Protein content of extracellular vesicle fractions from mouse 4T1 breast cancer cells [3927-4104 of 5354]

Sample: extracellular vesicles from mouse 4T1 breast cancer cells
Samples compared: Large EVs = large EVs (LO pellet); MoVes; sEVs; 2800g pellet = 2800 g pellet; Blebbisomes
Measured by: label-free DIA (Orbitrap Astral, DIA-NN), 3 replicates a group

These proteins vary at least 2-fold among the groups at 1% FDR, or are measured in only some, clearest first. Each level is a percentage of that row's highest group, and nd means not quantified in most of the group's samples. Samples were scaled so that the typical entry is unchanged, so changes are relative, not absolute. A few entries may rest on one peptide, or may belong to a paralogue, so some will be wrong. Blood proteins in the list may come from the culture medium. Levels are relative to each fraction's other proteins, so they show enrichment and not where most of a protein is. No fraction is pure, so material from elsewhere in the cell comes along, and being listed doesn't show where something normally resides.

| gene | protein | Large EVs | MoVes | sEVs | 2800g pellet | Blebbisomes |
| --- | --- | --- | --- | --- | --- | --- |
| Cops7b | COP9 signalosome complex subunit 7b | 83 | nd | 94 | 100 | 28 |
| Acbd6 | Acyl-CoA-binding domain-containing protein 6 | 100 | 36 | 47 | 23 | 59 |
| Psma3 | Proteasome subunit alpha type-3 | 76 | 42 | 62 | 100 | 45 |
| Usp10 | Ubiquitin carboxyl-terminal hydrolase 10 | 100 | nd | 62 | 46 | 50 |
| Pdcd5 | Programmed cell death protein 5 | 100 | 33 | 56 | 71 | 100 |
| Ggct | Gamma-glutamylcyclotransferase | 30 | 100 | 32 | 16 | 60 |
| Tmem150a | Transmembrane protein 150A | 19 | 100 | 83 | nd | 53 |
| Coasy | Bifunctional coenzyme A synthase | 100 | 80 | 40 | 54 | 76 |
| Igfals | Insulin-like growth factor-binding protein complex acid labile subunit | 17 | nd | 100 | nd | nd |
| Vangl2 | Vang-like protein 2 | 23 | nd | 100 | 32 | 29 |
| Gsta4 | Glutathione S-transferase A4 | 65 | 100 | 47 | 77 | 40 |
| Nfatc2 | Nuclear factor of activated T-cells, cytoplasmic 2 | 100 | nd | 41 | 19 | 96 |
| Ralgapb | Ral GTPase-activating protein subunit beta | 100 | 53 | 32 | 57 | 86 |
| Ncapd2 | Condensin complex subunit 1 | 100 | 15 | 88 | 31 | 100 |
| F13b | Coagulation factor XIII B chain | 26 | nd | 100 | 97 | nd |
| Upf2 | Regulator of nonsense transcripts 2 | 100 | 29 | 68 | 68 | 76 |
| Srxn1 | Sulfiredoxin-1 | 100 | nd | nd | 8 | 70 |
| Ube2s | Ubiquitin-conjugating enzyme E2 S | 25 | nd | 53 | nd | 100 |
| Epg5 | Ectopic P granules protein 5 homolog | 59 | 59 | 100 | 31 | 95 |
| Tnik | Traf2 and NCK-interacting protein kinase | 13 | 26 | 83 | 13 | 100 |
| Swap70 | Switch-associated protein 70 | 100 | 36 | 45 | 62 | 56 |
| Ncs1 | Neuronal calcium sensor 1 | 63 | 60 | 100 | 68 | 34 |
| Timm10b | Mitochondrial import inner membrane translocase subunit Tim10 B | 13 | 40 | 24 | 77 | 100 |
| Srp9 | Signal recognition particle 9 kDa protein | 100 | 86 | 87 | 62 | 35 |
| Polr3c | DNA-directed RNA polymerase III subunit RPC3 | 39 | nd | 24 | 32 | 100 |
| Nudt14 | Uridine diphosphate glucose pyrophosphatase NUDT14 | 100 | nd | 56 | 65 | 24 |
| Tnks | Poly [ADP-ribose] polymerase tankyrase-1 | 33 | nd | 22 | 21 | 100 |
| Pde12 | 2',5'-phosphodiesterase 12 | 47 | 75 | 44 | 36 | 100 |
| Mvd | Diphosphomevalonate decarboxylase | 97 | 21 | 100 | 53 | 43 |
| Thyn1 | Thymocyte nuclear protein 1 | 71 | nd | 100 | 44 | 23 |
| Skic2 | Superkiller complex protein 2 | 38 | 100 | 33 | 17 | 14 |
| Cops3 | COP9 signalosome complex subunit 3 | 100 | 25 | 43 | 77 | 54 |
| Ssu72 | RNA polymerase II subunit A C-terminal domain phosphatase SSU72 | 100 | nd | 92 | 20 | 76 |
| Saraf | Store-operated calcium entry-associated regulatory factor | 23 | 100 | nd | 54 | 60 |
| Dnhd1 | Dynein heavy chain domain-containing protein 1 | 9 | 100 | nd | 12 | nd |
| Bop1 | Ribosome biogenesis protein BOP1 | 29 | nd | 100 | 67 | 38 |
| Marchf6 | E3 ubiquitin-protein ligase MARCHF6 | 19 | nd | nd | nd | 100 |
| Lamb2 | Laminin subunit beta-2 | 30 | 100 | 57 | 52 | 33 |
| Pla2g4a | Cytosolic phospholipase A2 | 97 | 39 | 54 | 79 | 100 |
| Fbxo3 | F-box only protein 3 | 95 | 16 | 100 | 89 | 37 |
| Srr | Serine racemase | 100 | nd | 40 | 40 | 13 |
| Dync1i2 | Cytoplasmic dynein 1 intermediate chain 2 | 94 | 35 | 64 | 100 | 59 |
| Nudcd3 | NudC domain-containing protein 3 | 59 | 21 | 35 | 57 | 100 |
| Trip12 | E3 ubiquitin-protein ligase TRIP12 | 53 | 30 | 100 | 34 | 78 |
| Rps6kb1 | Ribosomal protein S6 kinase beta-1 | 100 | nd | 47 | 28 | 63 |
| Oas1a | 2'-5'-oligoadenylate synthase 1A | 86 | 10 | 100 | 49 | 32 |
| Arpc1a | Actin-related protein 2/3 complex subunit 1A | 55 | 30 | 26 | 52 | 100 |
| Safb | Scaffold attachment factor B1 | 100 | nd | 72 | 76 | 21 |
| Nes | Nestin | 30 | 21 | 39 | 29 | 100 |
| Rif1 | Telomere-associated protein RIF1 | 59 | nd | 100 | 30 | 90 |
| Eif2ak4 | eIF-2-alpha kinase GCN2 | 100 | nd | 55 | 22 | 75 |
| Amacr | Alpha-methylacyl-CoA racemase | 29 | 64 | 98 | 100 | 79 |
| Ipo11 | Importin-11 | 67 | nd | 64 | 28 | 100 |
| Paip1 | Polyadenylate-binding protein-interacting protein 1 | 100 | 33 | 36 | 83 | 53 |
| Nt5dc1 | 5'-nucleotidase domain-containing protein 1 | 21 | nd | 100 | 38 | 25 |
| Stx18 | Syntaxin-18 | 50 | 93 | 9 | 100 | 75 |
| Uckl1 | Uridine-cytidine kinase-like 1 | 100 | 14 | 56 | 79 | 39 |
| Nae1 | NEDD8-activating enzyme E1 regulatory subunit | 100 | 33 | 62 | 80 | 53 |
| Xdh | Xanthine dehydrogenase/oxidase | 51 | 29 | 100 | 45 | 31 |
| Lrsam1 | E3 ubiquitin-protein ligase LRSAM1 | 33 | 49 | 100 | 21 | 30 |
| Esrp1 | Epithelial splicing regulatory protein 1 | 100 | nd | 85 | 30 | 79 |
| Klc2 | Kinesin light chain 2 | 100 | nd | 44 | 39 | 87 |
| Itga2 | Integrin alpha-2 | 67 | 100 | 66 | 77 | 49 |
| Rac1 | Ras-related C3 botulinum toxin substrate 1 | 50 | 49 | 100 | 47 | 77 |
| Eipr1 | EARP and GARP complex-interacting protein 1 | 48 | nd | 33 | 100 | 53 |
| Fam83f | Protein FAM83F | 22 | 21 | 100 | nd | 22 |
| Dcaf7 | DDB1- and CUL4-associated factor 7 | 80 | 35 | 100 | 29 | 44 |
| Vps26c | Vacuolar protein sorting-associated protein 26C | 86 | 100 | 45 | 26 | 60 |
| Pds5b | Sister chromatid cohesion protein PDS5 homolog B | 56 | nd | 100 | 34 | 38 |
| Hint1 | Adenosine 5'-monophosphoramidase HINT1 | 100 | 43 | 79 | 66 | 61 |
| Asrgl1 | Isoaspartyl peptidase/L-asparaginase | 100 | 81 | 33 | 92 | 37 |
| Abca3 | Phospholipid-transporting ATPase ABCA3 | 42 | 100 | 87 | 92 | 73 |
| Atl2 | Atlastin-2 | 64 | nd | 25 | 78 | 100 |
| Alg6 | Dolichyl pyrophosphate Man9GlcNAc2 alpha-1,3-glucosyltransferase | 25 | 100 | nd | 92 | 34 |
| H2-K1 | H-2 class I histocompatibility antigen, K-D alpha chain | 48 | 100 | 73 | 57 | 49 |
| Specc1l | Cytospin-A | 100 | 46 | 26 | 57 | 62 |
| Bicd2 | Protein bicaudal D homolog 2 | 44 | 60 | 29 | 40 | 100 |
| Bpifa1 | BPI fold-containing family A member 1 | 46 | nd | 100 | 22 | nd |
| Dhx29 | ATP-dependent RNA helicase DHX29 | 100 | nd | 66 | 36 | 78 |
| Fastk | Fas-activated serine/threonine kinase | nd | 35 | nd | 19 | 100 |
| Bloc1s4 | Biogenesis of lysosome-related organelles complex 1 subunit 4 | 74 | nd | 31 | 100 | 31 |
| Cd164 | Sialomucin core protein 24 | 26 | 100 | 12 | 99 | nd |
| Fam76b | Protein FAM76B | 92 | nd | 100 | 61 | 26 |
| Chek1 | Serine/threonine-protein kinase Chk1 | 52 | 53 | 74 | 27 | 100 |
| Pls1 | Plastin-1 | 62 | 100 | 23 | 41 | 58 |
| B2m | Beta-2-microglobulin | 75 | 57 | 17 | 35 | 100 |
| Ggh | Gamma-glutamyl hydrolase | 18 | 87 | 100 | 32 | 24 |
| Xpnpep1 | Xaa-Pro aminopeptidase 1 | 100 | 42 | 85 | 76 | 45 |
| Knstrn | Small kinetochore-associated protein | 26 | 29 | 33 | 16 | 100 |
| Fcf1 | rRNA-processing protein FCF1 homolog | nd | nd | 100 | 17 | nd |
| Megf6 | Multiple epidermal growth factor-like domains protein 6 | nd | nd | 100 | 18 | nd |
| Cox15 | Heme A synthase COX15 | 25 | 54 | 14 | 100 | 87 |
| Acp1 | Low molecular weight phosphotyrosine protein phosphatase | 74 | 39 | 100 | 62 | 48 |
| Tbc1d5 | TBC1 domain family member 5 | 55 | nd | 34 | 22 | 100 |
| Pbrm1 | Protein polybromo-1 | 47 | nd | 100 | 17 | 44 |
| Tnfaip8l1 | Tumor necrosis factor alpha-induced protein 8-like protein 1 | 22 | 39 | 91 | nd | 100 |
| Lgals1 | Galectin-1 | 100 | 45 | 68 | 73 | 82 |
| Cstf3 | Cleavage stimulation factor subunit 3 | 100 | nd | 35 | 84 | 45 |
| Clip2 | CAP-Gly domain-containing linker protein 2 | 100 | 26 | 38 | 79 | 51 |
| Pld3 | 5'-3' exonuclease PLD3 | 34 | 97 | 53 | 43 | 100 |
| Gpr39 | G-protein coupled receptor 39 | 42 | 37 | 100 | 36 | 35 |
| Wbp11 | WW domain-binding protein 11 | 73 | nd | 47 | 100 | 21 |
| Patl1 | Protein PAT1 homolog 1 | 86 | nd | 64 | 16 | 100 |
| Smcr8 | Guanine nucleotide exchange protein SMCR8 | 99 | nd | 32 | 65 | 100 |
| Selenos | Selenoprotein S | 18 | nd | nd | 100 | nd |
| Glo1 | Lactoylglutathione lyase | 100 | 46 | 58 | 77 | 90 |
| Bag3 | BAG family molecular chaperone regulator 3 | 100 | 57 | 39 | 88 | 45 |
| Dpy30 | Protein dpy-30 homolog | 47 | nd | 21 | 100 | nd |
| Slc35f6 | Solute carrier family 35 member F6 | 36 | 100 | 41 | 96 | 84 |
| Yap1 | Transcriptional coactivator YAP1 | 28 | nd | 100 | 16 | nd |
| Fn3krp | Ketosamine-3-kinase | 24 | nd | 100 | 46 | 19 |
| Ddx46 | Probable ATP-dependent RNA helicase DDX46 | 61 | nd | 100 | 37 | 43 |
| Fam107b | Protein FAM107B | 54 | 100 | 48 | 35 | 50 |
| Tars3 | Threonine--tRNA ligase 2, cytoplasmic | 100 | nd | 79 | 93 | 43 |
| Tm7sf3 | Transmembrane 7 superfamily member 3 | 28 | 100 | 80 | 48 | 47 |
| Pold1 | DNA polymerase delta catalytic subunit | 75 | nd | 100 | 65 | 36 |
| Naa25 | N-alpha-acetyltransferase 25, NatB auxiliary subunit | 77 | 38 | 39 | 100 | 57 |
| Lsm2 | U6 snRNA-associated Sm-like protein LSm2 | 100 | 25 | 62 | 63 | 45 |
| Spns2 | Sphingosine-1-phosphate transporter SPNS2 | 33 | nd | 28 | 23 | 100 |
| Misp | Mitotic interactor and substrate of PLK1 | 100 | nd | 32 | 40 | 55 |
| Flrt3 | Leucine-rich repeat transmembrane protein FLRT3 | 30 | 32 | 100 | 30 | 19 |
| Adrm1 | Proteasomal ubiquitin receptor ADRM1 | 94 | 34 | 84 | 100 | 96 |
| Rdh10 | Retinol dehydrogenase 10 | 68 | 31 | 44 | 100 | 66 |
| Tmem106b | Transmembrane protein 106B | 26 | 100 | 89 | 71 | 69 |
| Agfg2 | Arf-GAP domain and FG repeat-containing protein 2 | 51 | nd | 100 | 22 | 37 |
| Tln2 | Talin-2 | 37 | 39 | 100 | 29 | 39 |
| Rabac1 | Prenylated Rab acceptor protein 1 | 26 | nd | 19 | 100 | nd |
| Papola | Poly(A) polymerase alpha | 74 | nd | 100 | 39 | 44 |
| Ppil1 | Peptidyl-prolyl cis-trans isomerase-like 1 | 98 | 100 | 99 | 37 | 60 |
| Urod | Uroporphyrinogen decarboxylase | 56 | nd | 100 | 30 | 40 |
| Ktn1 | Kinectin | 100 | 31 | 32 | 94 | 29 |
| Trim16 | Tripartite motif-containing protein 16 | 98 | 35 | 86 | 100 | 55 |
| Arglu1 | Arginine and glutamate-rich protein 1 | 100 | nd | 91 | 51 | 29 |
| Ubqln1 | Ubiquilin-1 | 90 | 38 | 45 | 100 | 58 |
| E2f4 | Transcription factor E2F4 | 100 | nd | 26 | nd | 28 |
| Cdk7 | Cyclin-dependent kinase 7 | 78 | nd | 100 | 35 | 74 |
| Arhgdib | Rho GDP-dissociation inhibitor 2 | 100 | 63 | 72 | 35 | 44 |
| Metap2 | Methionine aminopeptidase 2 | 65 | 28 | 35 | 100 | 60 |
| Rnf114 | E3 ubiquitin-protein ligase RNF114 | 100 | 32 | 90 | 60 | 29 |
| P01631 | Ig kappa chain V-II region 26-10 | 26 | 100 | nd | 16 | nd |
| Pafah1b2 | Platelet-activating factor acetylhydrolase IB subunit alpha2 | 100 | 46 | 53 | 65 | 89 |
| Anapc1 | Anaphase-promoting complex subunit 1 | 32 | 58 | 100 | 38 | 31 |
| Fam50a | Protein FAM50A | 38 | 100 | 20 | 27 | 45 |
| Noc4l | Nucleolar complex protein 4 homolog | 66 | nd | 90 | 30 | 100 |
| Naa10 | N-alpha-acetyltransferase 10 | 100 | nd | 60 | 81 | 46 |
| Pik3r1 | Phosphatidylinositol 3-kinase regulatory subunit alpha | 42 | 100 | 34 | 26 | 24 |
| Stxbp2 | Syntaxin-binding protein 2 | 78 | 39 | 100 | 56 | 39 |
| Rab5if | GEL complex subunit OPTI | 30 | nd | nd | 99 | 100 |
| Mmp13 | Collagenase 3 | 39 | 35 | 100 | 54 | nd |
| Bpgm | Bisphosphoglycerate mutase | 23 | nd | 100 | nd | nd |
| Fnip1 | Folliculin-interacting protein 1 | 23 | nd | 100 | nd | 12 |
| Rwdd4 | RWD domain-containing protein 4 | 40 | 31 | 30 | nd | 100 |
| Abhd17a | Alpha/beta hydrolase domain-containing protein 17A | 69 | 26 | 50 | 100 | 36 |
| Inhba | Inhibin beta A chain | 29 | 100 | 40 | 55 | 29 |
| Pole | DNA polymerase epsilon catalytic subunit A | 40 | nd | 100 | 13 | 73 |
| Tmsb10 | Thymosin beta-10 | 22 | 26 | 100 | 15 | 67 |
| Ap3m1 | AP-3 complex subunit mu-1 | 97 | 23 | 62 | 49 | 100 |
| Sub1 | Activated RNA polymerase II transcriptional coactivator p15 | 48 | 61 | 100 | 70 | 40 |
| Cmas | N-acylneuraminate cytidylyltransferase | 55 | 33 | 100 | 36 | 47 |
| Nup58 | Nucleoporin p58/p45 | 41 | 44 | 37 | 100 | 43 |
| Nup107 | Nuclear pore complex protein Nup107 | 68 | 27 | 99 | 93 | 100 |
| Cdk17 | Cyclin-dependent kinase 17 | 79 | 41 | 100 | 30 | 75 |
| Tmtc4 | Protein O-mannosyl-transferase TMTC4 | 26 | 100 | nd | 83 | 67 |
| Map3k5 | Mitogen-activated protein kinase kinase kinase 5 | 100 | nd | 79 | 30 | 35 |
| Dcun1d3 | DCN1-like protein 3 | 25 | 23 | 100 | nd | 53 |
| Ndel1 | Nuclear distribution protein nudE-like 1 | 100 | nd | 25 | 86 | 63 |
| Rbm14 | RNA-binding protein 14 | 46 | nd | 100 | 25 | 63 |
| Ikbkb | Inhibitor of nuclear factor kappa-B kinase subunit beta | 100 | 27 | 64 | 37 | 73 |
| Cdk14 | Cyclin-dependent kinase 14 | 42 | nd | 100 | 20 | nd |
| Igfbp4 | Insulin-like growth factor-binding protein 4 | 17 | 100 | 30 | 47 | 33 |
| Otub1 | Ubiquitin thioesterase OTUB1 | 100 | 46 | 93 | 61 | 53 |
| Dcun1d1 | DCN1-like protein 1 | 100 | 45 | 36 | 83 | 60 |
| Fam177a1 | Protein FAM177A1 | 35 | 84 | 61 | 58 | 100 |
| Septin10 | Septin-10 | 100 | nd | 67 | 87 | 39 |
| Rad21 | Double-strand-break repair protein rad21 homolog | 89 | nd | 86 | 100 | 39 |
| Oxsm | 3-oxoacyl-[acyl-carrier-protein] synthase, mitochondrial | 27 | 100 | nd | 66 | 93 |
| Arhgap27 | Rho GTPase-activating protein 27 | 97 | 29 | 100 | 39 | 34 |
| Usp46 | Ubiquitin carboxyl-terminal hydrolase 46 | 63 | 45 | 100 | 38 | 43 |